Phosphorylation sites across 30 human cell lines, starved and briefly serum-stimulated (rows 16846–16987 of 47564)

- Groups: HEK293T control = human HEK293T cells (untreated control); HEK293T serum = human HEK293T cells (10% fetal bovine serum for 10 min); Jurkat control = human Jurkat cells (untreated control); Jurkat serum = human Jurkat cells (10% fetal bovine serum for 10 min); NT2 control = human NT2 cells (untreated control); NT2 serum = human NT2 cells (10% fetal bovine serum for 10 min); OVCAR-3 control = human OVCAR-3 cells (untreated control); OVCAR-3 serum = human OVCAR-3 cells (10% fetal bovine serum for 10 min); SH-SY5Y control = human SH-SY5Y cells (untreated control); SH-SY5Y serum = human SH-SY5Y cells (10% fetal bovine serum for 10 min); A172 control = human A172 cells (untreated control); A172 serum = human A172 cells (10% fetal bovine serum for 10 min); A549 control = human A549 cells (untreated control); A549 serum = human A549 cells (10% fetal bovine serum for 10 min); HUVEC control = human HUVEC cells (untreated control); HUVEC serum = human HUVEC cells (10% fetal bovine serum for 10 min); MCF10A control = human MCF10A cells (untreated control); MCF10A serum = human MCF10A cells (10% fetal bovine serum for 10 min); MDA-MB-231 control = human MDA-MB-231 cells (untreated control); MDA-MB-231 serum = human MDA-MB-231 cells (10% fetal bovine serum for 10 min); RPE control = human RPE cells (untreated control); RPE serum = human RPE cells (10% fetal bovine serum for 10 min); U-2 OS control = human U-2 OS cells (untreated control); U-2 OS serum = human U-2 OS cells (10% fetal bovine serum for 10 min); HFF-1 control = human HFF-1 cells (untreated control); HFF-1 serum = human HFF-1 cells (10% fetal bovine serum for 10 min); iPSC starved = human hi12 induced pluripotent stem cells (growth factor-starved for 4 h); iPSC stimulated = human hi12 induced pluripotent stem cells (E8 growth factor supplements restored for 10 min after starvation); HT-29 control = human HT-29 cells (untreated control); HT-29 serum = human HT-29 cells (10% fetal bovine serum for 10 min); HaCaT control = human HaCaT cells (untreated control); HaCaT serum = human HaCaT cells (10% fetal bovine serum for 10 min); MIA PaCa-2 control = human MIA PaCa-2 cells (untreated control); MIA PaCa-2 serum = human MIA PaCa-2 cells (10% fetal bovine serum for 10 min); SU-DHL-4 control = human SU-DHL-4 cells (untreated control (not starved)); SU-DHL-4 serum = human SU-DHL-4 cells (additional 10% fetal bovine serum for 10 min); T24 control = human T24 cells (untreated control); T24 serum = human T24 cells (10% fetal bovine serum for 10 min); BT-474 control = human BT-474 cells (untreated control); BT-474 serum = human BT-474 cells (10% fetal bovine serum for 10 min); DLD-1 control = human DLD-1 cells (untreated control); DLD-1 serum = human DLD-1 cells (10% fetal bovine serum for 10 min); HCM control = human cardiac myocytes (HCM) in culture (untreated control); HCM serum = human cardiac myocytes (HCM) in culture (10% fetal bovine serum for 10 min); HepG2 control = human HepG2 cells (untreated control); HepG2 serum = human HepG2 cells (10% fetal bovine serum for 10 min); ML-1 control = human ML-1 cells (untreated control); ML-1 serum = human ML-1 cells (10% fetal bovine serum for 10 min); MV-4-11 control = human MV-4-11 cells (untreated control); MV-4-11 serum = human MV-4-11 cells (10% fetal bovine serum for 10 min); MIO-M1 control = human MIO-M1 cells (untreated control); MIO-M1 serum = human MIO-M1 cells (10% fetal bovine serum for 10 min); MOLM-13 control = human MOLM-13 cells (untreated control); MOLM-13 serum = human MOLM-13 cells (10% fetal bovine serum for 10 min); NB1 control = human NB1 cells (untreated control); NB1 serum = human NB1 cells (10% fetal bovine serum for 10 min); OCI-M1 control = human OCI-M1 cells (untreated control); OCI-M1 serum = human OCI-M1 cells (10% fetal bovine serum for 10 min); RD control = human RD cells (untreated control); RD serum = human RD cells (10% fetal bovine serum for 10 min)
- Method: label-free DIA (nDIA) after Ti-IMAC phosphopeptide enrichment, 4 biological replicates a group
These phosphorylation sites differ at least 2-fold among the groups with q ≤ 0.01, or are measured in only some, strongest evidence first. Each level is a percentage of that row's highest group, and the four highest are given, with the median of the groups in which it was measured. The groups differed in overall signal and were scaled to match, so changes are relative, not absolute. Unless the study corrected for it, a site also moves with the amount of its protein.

| gene | residue | accession | description | levels |
| --- | --- | --- | --- | --- |
| DHX29 | S71 | Q7Z478 | ATP-dependent RNA helicase DHX29 | HCM serum (100), MCF10A serum (81), HFF-1 serum (54), ML-1 serum (48), median of 26 (10) |
| ATRX | S34 | P46100 | Transcriptional regulator ATRX | A549 serum (100), SH-SY5Y serum (98), NT2 serum (95), A549 control (87), median of 52 (31) |
| TPGS1 | S266 | Q6ZTW0 | Tubulin polyglutamylase complex subunit 1 | MV-4-11 control (100), SH-SY5Y control (92), MIO-M1 serum (82), SH-SY5Y serum (65), median of 22 (20) |
| PLEKHA3 | S244 | Q9HB20 | Pleckstrin homology domain-containing family A member 3 | RPE serum (100), A172 serum (68), ML-1 serum (61), A172 control (57), median of 50 (26) |
| NEU3 | S310 | Q9UQ49 | Sialidase-3 | OCI-M1 control (100), OCI-M1 serum (85), SU-DHL-4 control (51), SU-DHL-4 serum (49), median of 30 (17) |
| ITPR3 | S1843 | Q14573 | Inositol 1,4,5-trisphosphate-gated calcium channel ITPR3 | MCF10A serum (100), MCF10A control (100), RPE serum (69), ML-1 serum (68), median of 46 (14) |
| HNRNPUL2 | S228 | Q1KMD3 | Heterogeneous nuclear ribonucleoprotein U-like protein 2 | A172 serum (100), OCI-M1 serum (79), OCI-M1 control (79), U-2 OS serum (62), median of 54 (20) |
| KMT2C | T1219 | Q8NEZ4 | Histone-lysine N-methyltransferase 2C | BT-474 serum (100), BT-474 control (84), HT-29 control (49), MIA PaCa-2 serum (48), median of 58 (15) |
| ATXN10 | S430 | Q9UBB4 | Ataxin-10 | SU-DHL-4 control (100), SU-DHL-4 serum (92), MOLM-13 serum (58), MOLM-13 control (47), median of 28 (11) |
| USP37 | S312 | Q86T82 | Ubiquitin carboxyl-terminal hydrolase 37 | iPSC stimulated (100), iPSC starved (98), NB1 control (89), NB1 serum (65), median of 20 (26) |
| GPRC5C | Y387 | Q9NQ84 | G-protein coupled receptor family C group 5 member C | NB1 control (100), NB1 serum (90), A549 control (63), A549 serum (42), median of 20 (15) |
| NACA | S1827 | E9PAV3 | Nascent polypeptide-associated complex subunit alpha, muscle-specific form | RD serum (100), RD control (96), NB1 control (17), NB1 serum (17), median of 6 (17) |
| SEPTIN2 | T14 | Q15019 | Septin-2 | HFF-1 serum (100), HCM serum (78), ML-1 serum (58), RD serum (56), median of 56 (15) |
| RADIL | S957 | Q96JH8 | Ras-associating and dilute domain-containing protein | NB1 control (100), NB1 serum (90), NT2 control (48), NT2 serum (48), median of 16 (8) |
| C2CD3 | S1912 | Q4AC94 | C2 domain-containing protein 3 | OCI-M1 serum (100), OCI-M1 control (88), OVCAR-3 serum (81), SU-DHL-4 serum (75), median of 52 (26) |
| ARHGAP24 | S398 | Q8N264 | Rho GTPase-activating protein 24 | HUVEC control (100), HUVEC serum (89), HCM control (16), RD serum (9), median of 14 (5) |
| FASTKD5 | S95 | Q7L8L6 | FAST kinase domain-containing protein 5, mitochondrial | OCI-M1 serum (100), OCI-M1 control (100), HepG2 control (51), HepG2 serum (49), median of 40 (11) |
| TIAM1 | S358 | Q13009 | Rho guanine nucleotide exchange factor TIAM1 | NB1 serum (100), NB1 control (98), MDA-MB-231 control (82), MDA-MB-231 serum (74), median of 40 (9) |
| MANEAL | S83 | Q5VSG8 | Glycoprotein endo-alpha-1,2-mannosidase-like protein | DLD-1 serum (100), DLD-1 control (92), HEK293T control (88), HEK293T serum (84), median of 46 (18) |
| USP44 | S239 | Q9H0E7 | Ubiquitin carboxyl-terminal hydrolase 44 | NT2 serum (100), NT2 control (83), iPSC stimulated (61), iPSC starved (51), median of 12 (3) |
| AXL | S515 | P30530 | Tyrosine-protein kinase receptor UFO | HUVEC control (100), HUVEC serum (94), A549 control (83), A549 serum (76), median of 30 (32) |
| MKI67 | S1496 | P46013 | Proliferation marker protein Ki-67 | SU-DHL-4 control (100), SU-DHL-4 serum (94), MOLM-13 serum (13), MIA PaCa-2 control (12), median of 12 (3) |
| ZNF438 | S698 | Q7Z4V0 | Zinc finger protein 438 | MV-4-11 serum (100), MV-4-11 control (92), MOLM-13 serum (31), MOLM-13 control (28), median of 18 (4) |
| ZBTB20 | T305 | Q9HC78 | Zinc finger and BTB domain-containing protein 20 | ML-1 control (100), ML-1 serum (96), MIO-M1 control (66), U-2 OS serum (60), median of 18 (11) |
| NAV1 | S1059 | Q8NEY1 | Neuron navigator 1 | HUVEC serum (100), NT2 control (88), RPE serum (84), HCM serum (81), median of 16 (22) |
| RALY | S63 | Q9UKM9 | RNA-binding protein Raly | Jurkat control (100), Jurkat serum (93), SU-DHL-4 control (81), HepG2 control (67), median of 50 (21) |
| USP42 | S427 | Q9H9J4 | Ubiquitin carboxyl-terminal hydrolase 42 | SH-SY5Y control (100), SU-DHL-4 control (87), U-2 OS control (79), SH-SY5Y serum (78), median of 54 (18) |
| RGS12 | S1304 | O14924 | Regulator of G-protein signaling 12 | MCF10A serum (100), U-2 OS serum (81), HFF-1 serum (71), HUVEC serum (60), median of 26 (15) |
| TEX264 | S244 | Q9Y6I9 | Testis-expressed protein 264 | HCM serum (100), MIO-M1 serum (69), MCF10A serum (55), RPE serum (49), median of 60 (22) |
| SLC35F2 | S371 | Q8IXU6 | Solute carrier family 35 member F2 | DLD-1 control (100), U-2 OS control (96), DLD-1 serum (87), U-2 OS serum (78), median of 44 (15) |
| PARD3 | Y1080 | Q8TEW0 | Partitioning defective 3 homolog | RPE serum (100), MCF10A control (92), DLD-1 serum (82), MCF10A serum (78), median of 48 (24) |
| MTHFD1 | Y240 | P11586 | C-1-tetrahydrofolate synthase, cytoplasmic | OCI-M1 serum (100), iPSC stimulated (96), iPSC starved (90), OCI-M1 control (77), median of 42 (19) |
| MRGBP | S191 | Q9NV56 | MRG/MORF4L-binding protein | SH-SY5Y control (100), HaCaT control (96), HaCaT serum (89), HT-29 control (85), median of 32 (38) |
| MTA3 | S430 | Q9BTC8 | Metastasis-associated protein MTA3 | SU-DHL-4 control (100), SU-DHL-4 serum (91), NT2 control (83), NT2 serum (76), median of 60 (26) |
| TJP1 | S402 | Q07157 | Tight junction protein 1 | iPSC stimulated (100), MCF10A serum (92), A549 serum (91), T24 serum (75), median of 50 (29) |
| GYS1 | S647 | P13807 | Glycogen [starch] synthase, muscle | HUVEC control (100), HUVEC serum (55), Jurkat serum (36), ML-1 control (28), median of 38 (8) |
| TOP2B | S1424 | Q02880 | DNA topoisomerase 2-beta | MOLM-13 serum (100), Jurkat serum (95), NT2 serum (80), OCI-M1 serum (79), median of 42 (21) |
| SAV1 | S94 | Q9H4B6 | Protein salvador homolog 1 | HFF-1 serum (100), HFF-1 control (98), DLD-1 control (51), DLD-1 serum (50), median of 54 (22) |
| NEK2 | S300 | P51955 | Serine/threonine-protein kinase Nek2 | U-2 OS control (100), Jurkat control (87), U-2 OS serum (80), OVCAR-3 control (77), median of 36 (31) |
| CEP112 | S173 | Q8N8E3 | Centrosomal protein of 112 kDa | A549 control (100), A172 control (95), RD serum (83), RD control (79), median of 48 (28) |
| CEP112 | S171 | Q8N8E3 | Centrosomal protein of 112 kDa | A549 control (100), A172 control (95), RD serum (83), RD control (79), median of 48 (28) |
| DLG5 | T978 | Q8TDM6 | Disks large homolog 5 | RPE control (100), NB1 control (55), HCM serum (53), MCF10A control (50), median of 40 (19) |
| DDX39B | T172 | Q13838 | Spliceosome RNA helicase DDX39B | DLD-1 control (100), Jurkat serum (94), Jurkat control (90), HepG2 serum (81), median of 58 (31) |
| MAP2K1 | Y300 | Q02750 | Dual specificity mitogen-activated protein kinase kinase 1 | MCF10A control (100), HaCaT control (96), MIA PaCa-2 serum (61), HaCaT serum (48), median of 46 (9) |
| ZFP36L1 | T43 | Q07352 | mRNA decay activator protein ZFP36L1 | T24 control (100), MIA PaCa-2 control (92), A172 control (71), iPSC starved (67), median of 28 (17) |
| AKT2 | S34 | P31751 | RAC-beta serine/threonine-protein kinase | OVCAR-3 control (100), OVCAR-3 serum (97), BT-474 serum (89), BT-474 control (85), median of 40 (29) |
| KLC2 | S610 | Q9H0B6 | Kinesin light chain 2 | MDA-MB-231 control (100), RPE control (83), MDA-MB-231 serum (80), HUVEC control (79), median of 58 (49) |
| BAHD1 | S184 | Q8TBE0 | Bromo adjacent homology domain-containing 1 protein | Jurkat control (100), Jurkat serum (78), HaCaT control (54), HaCaT serum (48), median of 60 (21) |
| PFKFB2 | S493 | O60825 | 6-phosphofructo-2-kinase/fructose-2,6-bisphosphatase 2 | OCI-M1 control (100), HT-29 control (100), OCI-M1 serum (90), NT2 control (89), median of 60 (37) |
| CASS4 | S200 | Q9NQ75 | Cas scaffolding protein family member 4 | RD control (100), RD serum (83), OCI-M1 serum (33), OCI-M1 control (15), median of 12 (5) |
| TP63 | S395 | Q9H3D4 | Tumor protein 63 | MCF10A control (100), MCF10A serum (89), HaCaT control (55), HaCaT serum (53), median of 10 (39) |
| ADPRS | T64 | Q9NX46 | ADP-ribosylhydrolase ARH3 | HCM serum (100), MV-4-11 serum (86), HFF-1 serum (65), T24 serum (64), median of 56 (20) |
| PKN2 | S535 | Q16513 | Serine/threonine-protein kinase N2 | T24 control (100), HEK293T control (81), HEK293T serum (79), MIA PaCa-2 control (69), median of 60 (23) |
| ABL2 | Y80 | P42684 | Tyrosine-protein kinase ABL2 | MCF10A control (100), MCF10A serum (73), HCM control (53), MIO-M1 control (51), median of 42 (31) |
| CBLB | S521 | Q13191 | E3 ubiquitin-protein ligase CBL-B | OVCAR-3 serum (100), OVCAR-3 control (66), MIO-M1 serum (36), ML-1 control (23), median of 22 (11) |
| FIGN | T400 | Q5HY92 | Fidgetin | RD control (100), HepG2 serum (98), RD serum (97), HepG2 control (96), median of 38 (14) |
| ZFHX4 | S608 | Q86UP3 | Zinc finger homeobox protein 4 | MIO-M1 control (100), RD control (94), MIO-M1 serum (88), HEK293T serum (74), median of 16 (43) |
| DSG2 | S723 | Q14126 | Desmoglein-2 | HepG2 serum (100), HaCaT control (94), HaCaT serum (86), MCF10A control (72), median of 24 (18) |
| LRIF1 | T389 | Q5T3J3 | Ligand-dependent nuclear receptor-interacting factor 1 | OCI-M1 serum (100), HCM serum (86), ML-1 serum (83), MOLM-13 control (81), median of 34 (25) |
| ATXN1L | S206 | P0C7T5 | Ataxin-1-like | HepG2 serum (100), MIO-M1 serum (90), MIO-M1 control (73), BT-474 serum (66), median of 52 (20) |
| GLCCI1 | S277 | Q86VQ1 | Glucocorticoid-induced transcript 1 protein | HFF-1 serum (100), NB1 serum (97), SH-SY5Y serum (83), SH-SY5Y control (50), median of 34 (13) |
| GEN1 | S249 | Q17RS7 | Flap endonuclease GEN homolog 1 | SH-SY5Y control (100), HaCaT control (79), SH-SY5Y serum (72), OVCAR-3 control (71), median of 38 (21) |
| NCAPH | S81 | Q15003 | Condensin complex subunit 2 | MDA-MB-231 serum (100), Jurkat serum (99), U-2 OS control (88), Jurkat control (82), median of 58 (39) |
| ZNF431 | S440 | Q8TF32 | Zinc finger protein 431 | MOLM-13 control (100), HEK293T serum (99), A172 control (95), BT-474 serum (95), median of 32 (37) |
| SASH1 | S90 | O94885 | SAM and SH3 domain-containing protein 1 | HUVEC control (100), HUVEC serum (89), HCM serum (83), HCM control (69), median of 52 (19) |
| SIPA1L1 | S1621 | O43166 | Signal-induced proliferation-associated 1-like protein 1 | MCF10A control (100), HFF-1 control (98), DLD-1 control (96), HCM control (92), median of 36 (28) |
| SBNO1 | S214 | A3KN83 | Protein strawberry notch homolog 1 | MV-4-11 serum (100), MV-4-11 control (96), NT2 control (56), OCI-M1 control (55), median of 28 (38) |
| TCOF1 | S1227 | Q13428 | Treacle protein | SU-DHL-4 control (100), SU-DHL-4 serum (84), SH-SY5Y control (55), MCF10A control (48), median of 42 (13) |
| MAST2 | S900 | Q6P0Q8 | Microtubule-associated serine/threonine-protein kinase 2 | HFF-1 control (100), HCM control (76), RPE control (75), HUVEC control (74), median of 60 (29) |
| NCK1 | S96 | P16333 | SH2/SH3 adapter protein NCK1 | Jurkat serum (100), NT2 serum (95), iPSC stimulated (88), Jurkat control (85), median of 32 (20) |
| H3C1 | T81 | P68431 | Histone H3.1 | RPE control (100), BT-474 serum (74), RPE serum (73), BT-474 control (71), median of 54 (25) |
| PBRM1 | S948 | Q86U86 | Protein polybromo-1 | HT-29 serum (100), T24 serum (76), SU-DHL-4 serum (70), HT-29 control (61), median of 58 (19) |
| DMAC1 | S37 | Q96GE9 | Distal membrane-arm assembly complex protein 1 | OCI-M1 control (100), OCI-M1 serum (79), MOLM-13 control (15), MOLM-13 serum (13), median of 14 (3) |
| MFHAS1 | S1038 | Q9Y4C4 | Malignant fibrous histiocytoma-amplified sequence 1 | SU-DHL-4 control (100), SU-DHL-4 serum (77), DLD-1 control (50), NB1 control (49), median of 40 (15) |
| CPAP | S260 | Q9HC77 | Centrosomal P4.1-associated protein | A172 control (100), A172 serum (91), MOLM-13 serum (80), MOLM-13 control (80), median of 60 (45) |
| AHNAK | S295 | Q09666 | Neuroblast differentiation-associated protein AHNAK | HCM serum (100), HCM control (97), HFF-1 serum (61), HaCaT serum (60), median of 32 (6) |
| PITPNM1 | S300 | O00562 | Membrane-associated phosphatidylinositol transfer protein 1 | HaCaT control (100), A549 control (93), HaCaT serum (92), A172 control (89), median of 60 (18) |
| SLC12A5 | S18 | Q9H2X9 | Solute carrier family 12 member 5 | U-2 OS control (100), U-2 OS serum (62), OVCAR-3 control (57), OVCAR-3 serum (38), median of 22 (5) |
| TJP3 | S489 | O95049 | Tight junction protein ZO-3 | BT-474 control (100), BT-474 serum (99), HT-29 control (16), HT-29 serum (14), median of 14 (7) |
| BRD3 | S263 | Q15059 | Bromodomain-containing protein 3 | NT2 control (100), SH-SY5Y control (93), HT-29 serum (71), HT-29 control (67), median of 60 (15) |
| SPIRE2 | S442 | Q8WWL2 | Protein spire homolog 2 | HepG2 serum (100), HepG2 control (96), BT-474 control (82), HT-29 control (69), median of 34 (17) |
| ARID1B | T588 | Q8NFD5 | AT-rich interactive domain-containing protein 1B | RD serum (100), iPSC stimulated (91), iPSC starved (91), SH-SY5Y serum (87), median of 36 (33) |
| CRIP2 | S74 | P52943 | Cysteine-rich protein 2 | HUVEC control (100), HUVEC serum (99), OVCAR-3 control (87), OVCAR-3 serum (74), median of 20 (19) |
| GPSM3 | S56 | Q9Y4H4 | G-protein-signaling modulator 3 | SU-DHL-4 control (100), SU-DHL-4 serum (95), MOLM-13 control (81), OCI-M1 serum (78), median of 34 (18) |
| DOT1L | S786 | Q8TEK3 | Histone-lysine N-methyltransferase, H3 lysine-79 specific | MOLM-13 control (100), MOLM-13 serum (86), MV-4-11 control (86), MV-4-11 serum (83), median of 60 (35) |
| PRPF38B | S527 | Q5VTL8 | Pre-mRNA-splicing factor 38B | SU-DHL-4 control (100), MIA PaCa-2 serum (100), SU-DHL-4 serum (93), MIA PaCa-2 control (83), median of 28 (25) |
| AUP1 | S292 | Q9Y679 | Lipid droplet-regulating VLDL assembly factor AUP1 | U-2 OS serum (100), NB1 serum (90), HCM serum (82), NT2 serum (66), median of 50 (17) |
| HSPD1 | T206 | P10809 | 60 kDa heat shock protein, mitochondrial | HepG2 control (100), HepG2 serum (75), Jurkat serum (62), Jurkat control (60), median of 22 (19) |
| PRKAR1A | S77 | P10644 | cAMP-dependent protein kinase type I-alpha regulatory subunit | A172 serum (100), HCM serum (97), A172 control (88), SU-DHL-4 serum (55), median of 50 (9) |
| FBLIM1 | S222 | Q8WUP2 | Filamin-binding LIM protein 1 | HUVEC control (100), HUVEC serum (95), HFF-1 serum (35), HFF-1 control (23), median of 20 (7) |
| JADE3 | S85 | Q92613 | Protein Jade-3 | HepG2 control (100), HepG2 serum (99), MIA PaCa-2 serum (66), Jurkat control (64), median of 60 (24) |
| SPTBN1 | S2319 | Q01082 | Spectrin beta chain, non-erythrocytic 1 | NT2 control (100), HEK293T control (85), OVCAR-3 control (81), OVCAR-3 serum (62), median of 30 (18) |
| CENPL | S53 | Q8N0S6 | Centromere protein L | SH-SY5Y control (100), T24 serum (88), U-2 OS control (79), U-2 OS serum (74), median of 42 (24) |
| RBM7 | S149 | Q9Y580 | RNA-binding protein 7 | HaCaT serum (100), RD serum (81), iPSC stimulated (71), iPSC starved (65), median of 44 (16) |
| GPKOW | S35 | Q92917 | G-patch domain and KOW motifs-containing protein | T24 serum (100), MIA PaCa-2 control (34), MIA PaCa-2 serum (25), HaCaT serum (20), median of 16 (6) |
| WNK3 | S886 | Q9BYP7 | Serine/threonine-protein kinase WNK3 | iPSC stimulated (100), NT2 control (98), iPSC starved (91), NT2 serum (53), median of 22 (19) |
| DLGAP4 | S973 | Q9Y2H0 | Disks large-associated protein 4 | HUVEC serum (100), HCM serum (97), BT-474 control (85), HepG2 control (83), median of 58 (29) |
| WAC | T471 | Q9BTA9 | WW domain-containing adapter protein with coiled-coil | SH-SY5Y control (100), SU-DHL-4 control (92), SU-DHL-4 serum (87), HT-29 control (82), median of 60 (38) |
| KIAA1217 | S1806 | Q5T5P2 | Sickle tail protein homolog | HCM serum (100), MCF10A control (100), HCM control (92), MCF10A serum (88), median of 44 (32) |
| SUCLA2 | S124 | Q9P2R7 | Succinate--CoA ligase [ADP-forming] subunit beta, mitochondrial | HepG2 serum (100), HepG2 control (83), OCI-M1 control (59), HaCaT serum (58), median of 36 (18) |
| KIAA1671 | S797 | Q9BY89 | Uncharacterized protein KIAA1671 | HUVEC control (100), HUVEC serum (78), MCF10A serum (70), HepG2 serum (63), median of 42 (15) |
| PROSER2 | S215 | Q86WR7 | Proline and serine-rich protein 2 | MCF10A serum (100), MDA-MB-231 serum (95), MDA-MB-231 control (91), DLD-1 serum (74), median of 42 (20) |
| SPATC1L | S237 | Q9H0A9 | Speriolin-like protein | HT-29 serum (100), HT-29 control (81), HaCaT serum (64), MIA PaCa-2 control (39), median of 16 (22) |
| RFTN1 | S555 | Q14699 | Raftlin | SU-DHL-4 serum (100), SU-DHL-4 control (88), MIO-M1 serum (60), HCM serum (57), median of 24 (12) |
| AFAP1L2 | S213 | Q8N4X5 | Actin filament-associated protein 1-like 2 | HaCaT serum (100), HaCaT control (93), MDA-MB-231 serum (70), MDA-MB-231 control (58), median of 18 (11) |
| DMXL2 | S2399 | Q8TDJ6 | DmX-like protein 2 | RPE serum (100), MIO-M1 serum (99), MCF10A serum (90), ML-1 serum (83), median of 56 (18) |
| C15orf39 | S996 | Q6ZRI6 | Uncharacterized protein C15orf39 | MV-4-11 serum (100), MV-4-11 control (84), OCI-M1 control (43), OCI-M1 serum (42), median of 40 (8) |
| PHLDB1 | S551 | Q86UU1 | Pleckstrin homology-like domain family B member 1 | HUVEC control (100), MIO-M1 control (73), RPE control (73), HT-29 control (40), median of 28 (7) |
| AHNAK2 | S3130 | Q8IVF2 | Protein AHNAK2 | HCM control (100), HCM serum (31), HaCaT control (22), RPE control (15), median of 26 (5) |
| PURB | S8 | Q96QR8 | Transcriptional regulator protein Pur-beta | U-2 OS serum (100), OVCAR-3 control (66), OVCAR-3 serum (56), ML-1 control (51), median of 58 (9) |
| NUSAP1 | T244 | Q9BXS6 | Nucleolar and spindle-associated protein 1 | MV-4-11 serum (100), NB1 control (99), MV-4-11 control (92), HaCaT control (81), median of 48 (39) |
| BCOR | S669 | Q6W2J9 | BCL-6 corepressor | MV-4-11 serum (100), MV-4-11 control (98), iPSC stimulated (37), HEK293T serum (33), median of 40 (12) |
| MAP1A | S2664 | P78559 | Microtubule-associated protein 1A | HFF-1 control (100), HFF-1 serum (51), A172 control (45), RD control (35), median of 24 (17) |
| MAN2A1 | S82 | Q16706 | Alpha-mannosidase 2 | HepG2 control (100), HepG2 serum (99), HUVEC serum (63), HFF-1 control (59), median of 22 (17) |
| CACNA1C | S2019 | Q13936 | Voltage-dependent L-type calcium channel subunit alpha-1C | HFF-1 control (100), HCM control (25), MIO-M1 control (13), HFF-1 serum (12), median of 10 (2) |
| AHNAK | T638 | Q09666 | Neuroblast differentiation-associated protein AHNAK | HaCaT serum (100), MIO-M1 control (100), T24 control (99), HaCaT control (90), median of 38 (26) |
| RBM14 | S272 | Q96PK6 | RNA-binding protein 14 | MOLM-13 serum (100), MOLM-13 control (96), OCI-M1 control (14), BT-474 serum (13), median of 18 (7) |
| TJP1 | S1617 | Q07157 | Tight junction protein 1 | iPSC stimulated (100), U-2 OS serum (86), RPE serum (47), HUVEC serum (20), median of 34 (6) |
| SPEN | S1278 | Q96T58 | Msx2-interacting protein | HEK293T serum (100), Jurkat serum (84), SH-SY5Y serum (78), SU-DHL-4 serum (77), median of 60 (41) |
| SRRM2 | S2020 and/or T2022 | Q9UQ35 | Serine/arginine repetitive matrix protein 2 | MIA PaCa-2 serum (100), MIA PaCa-2 control (99), SU-DHL-4 control (88), NT2 control (87), median of 60 (32) |
| ZC3H3 | S810 | Q8IXZ2 | Zinc finger CCCH domain-containing protein 3 | SU-DHL-4 serum (100), SU-DHL-4 control (100), iPSC starved (74), OCI-M1 serum (63), median of 54 (28) |
| CDK12 | S303 | Q9NYV4 | Cyclin-dependent kinase 12 | NT2 control (100), T24 serum (90), MIA PaCa-2 control (79), HaCaT control (76), median of 32 (27) |
| CDK13 | S439 | Q14004 | Cyclin-dependent kinase 13 | SU-DHL-4 control (100), NT2 control (97), SU-DHL-4 serum (83), BT-474 control (72), median of 60 (31) |
| E2F7 | T61 and/or T68 | Q96AV8 | Transcription factor E2F7 | T24 control (100), MDA-MB-231 control (89), T24 serum (56), U-2 OS control (53), median of 34 (25) |
| GAS2L3 | S376 | Q86XJ1 | GAS2-like protein 3 | T24 control (100), DLD-1 control (50), DLD-1 serum (45), T24 serum (42), median of 48 (12) |
| HMGN1 | S21 and/or S25 | P05114 | Non-histone chromosomal protein HMG-14 | SH-SY5Y serum (100), SH-SY5Y control (89), OVCAR-3 serum (87), OVCAR-3 control (76), median of 40 (8) |
| EME1 | S111 | Q96AY2 | Structure-specific endonuclease subunit EME1 | Jurkat control (100), T24 control (94), T24 serum (86), SH-SY5Y control (86), median of 56 (24) |
| GPBP1 | S322 | Q86WP2 | Vasculin | SU-DHL-4 serum (100), SU-DHL-4 control (94), Jurkat serum (86), Jurkat control (86), median of 60 (29) |
| AFAP1L2 | S767 | Q8N4X5 | Actin filament-associated protein 1-like 2 | HaCaT control (100), HaCaT serum (88), ML-1 control (57), ML-1 serum (27), median of 12 (11) |
| TRIP6 | S71 | Q15654 | Thyroid receptor-interacting protein 6 | HFF-1 control (100), RPE control (75), HFF-1 serum (72), A172 serum (70), median of 28 (18) |
| RAB9A | S179 | P51151 | Ras-related protein Rab-9A | HFF-1 control (100), HCM control (72), HFF-1 serum (69), MIO-M1 control (62), median of 60 (12) |
| RBBP4 | S348 | Q09028 | Histone-binding protein RBBP4 | NT2 serum (100), NT2 control (97), HEK293T control (94), HEK293T serum (83), median of 38 (19) |
| HIVEP1 | T690 | P15822 | Zinc finger protein 40 | A172 control (100), A549 serum (98), A549 control (79), SH-SY5Y control (65), median of 22 (22) |
| CLASP2 | S529 | O75122 | CLIP-associating protein 2 | MOLM-13 serum (100), MOLM-13 control (100), SU-DHL-4 serum (93), RD control (90), median of 58 (45) |
| CLASP2 | S525 | O75122 | CLIP-associating protein 2 | MOLM-13 serum (100), MOLM-13 control (100), SU-DHL-4 serum (93), RD control (90), median of 58 (45) |
| NCOR2 | S753 | Q9Y618 | Nuclear receptor corepressor 2 | ML-1 control (100), ML-1 serum (100), NB1 control (94), RPE control (79), median of 38 (19) |
| ARID4B | S1060 | Q4LE39 | AT-rich interactive domain-containing protein 4B | SH-SY5Y control (100), Jurkat control (99), Jurkat serum (82), HepG2 serum (64), median of 48 (23) |
| KLF2 | S177 | Q9Y5W3 | Krueppel-like factor 2 | HUVEC serum (100), RPE serum (96), HUVEC control (58), A172 serum (54), median of 22 (6) |
| ABCC5 | S19 | O15440 | ATP-binding cassette sub-family C member 5 | HEK293T control (100), NT2 control (80), ML-1 control (62), HepG2 control (58), median of 16 (8) |
| RBM26 | S616 | Q5T8P6 | RNA-binding protein 26 | SU-DHL-4 control (100), SU-DHL-4 serum (94), Jurkat control (79), HT-29 serum (71), median of 60 (21) |
| GTF2I | S784 | P78347 | General transcription factor II-I | SU-DHL-4 serum (100), SU-DHL-4 control (83), HepG2 serum (54), MOLM-13 serum (46), median of 22 (5) |
| NCOA7 | T358 | Q8NI08 | Nuclear receptor coactivator 7 | NB1 control (100), NB1 serum (88), SU-DHL-4 control (57), SU-DHL-4 serum (42), median of 28 (4) |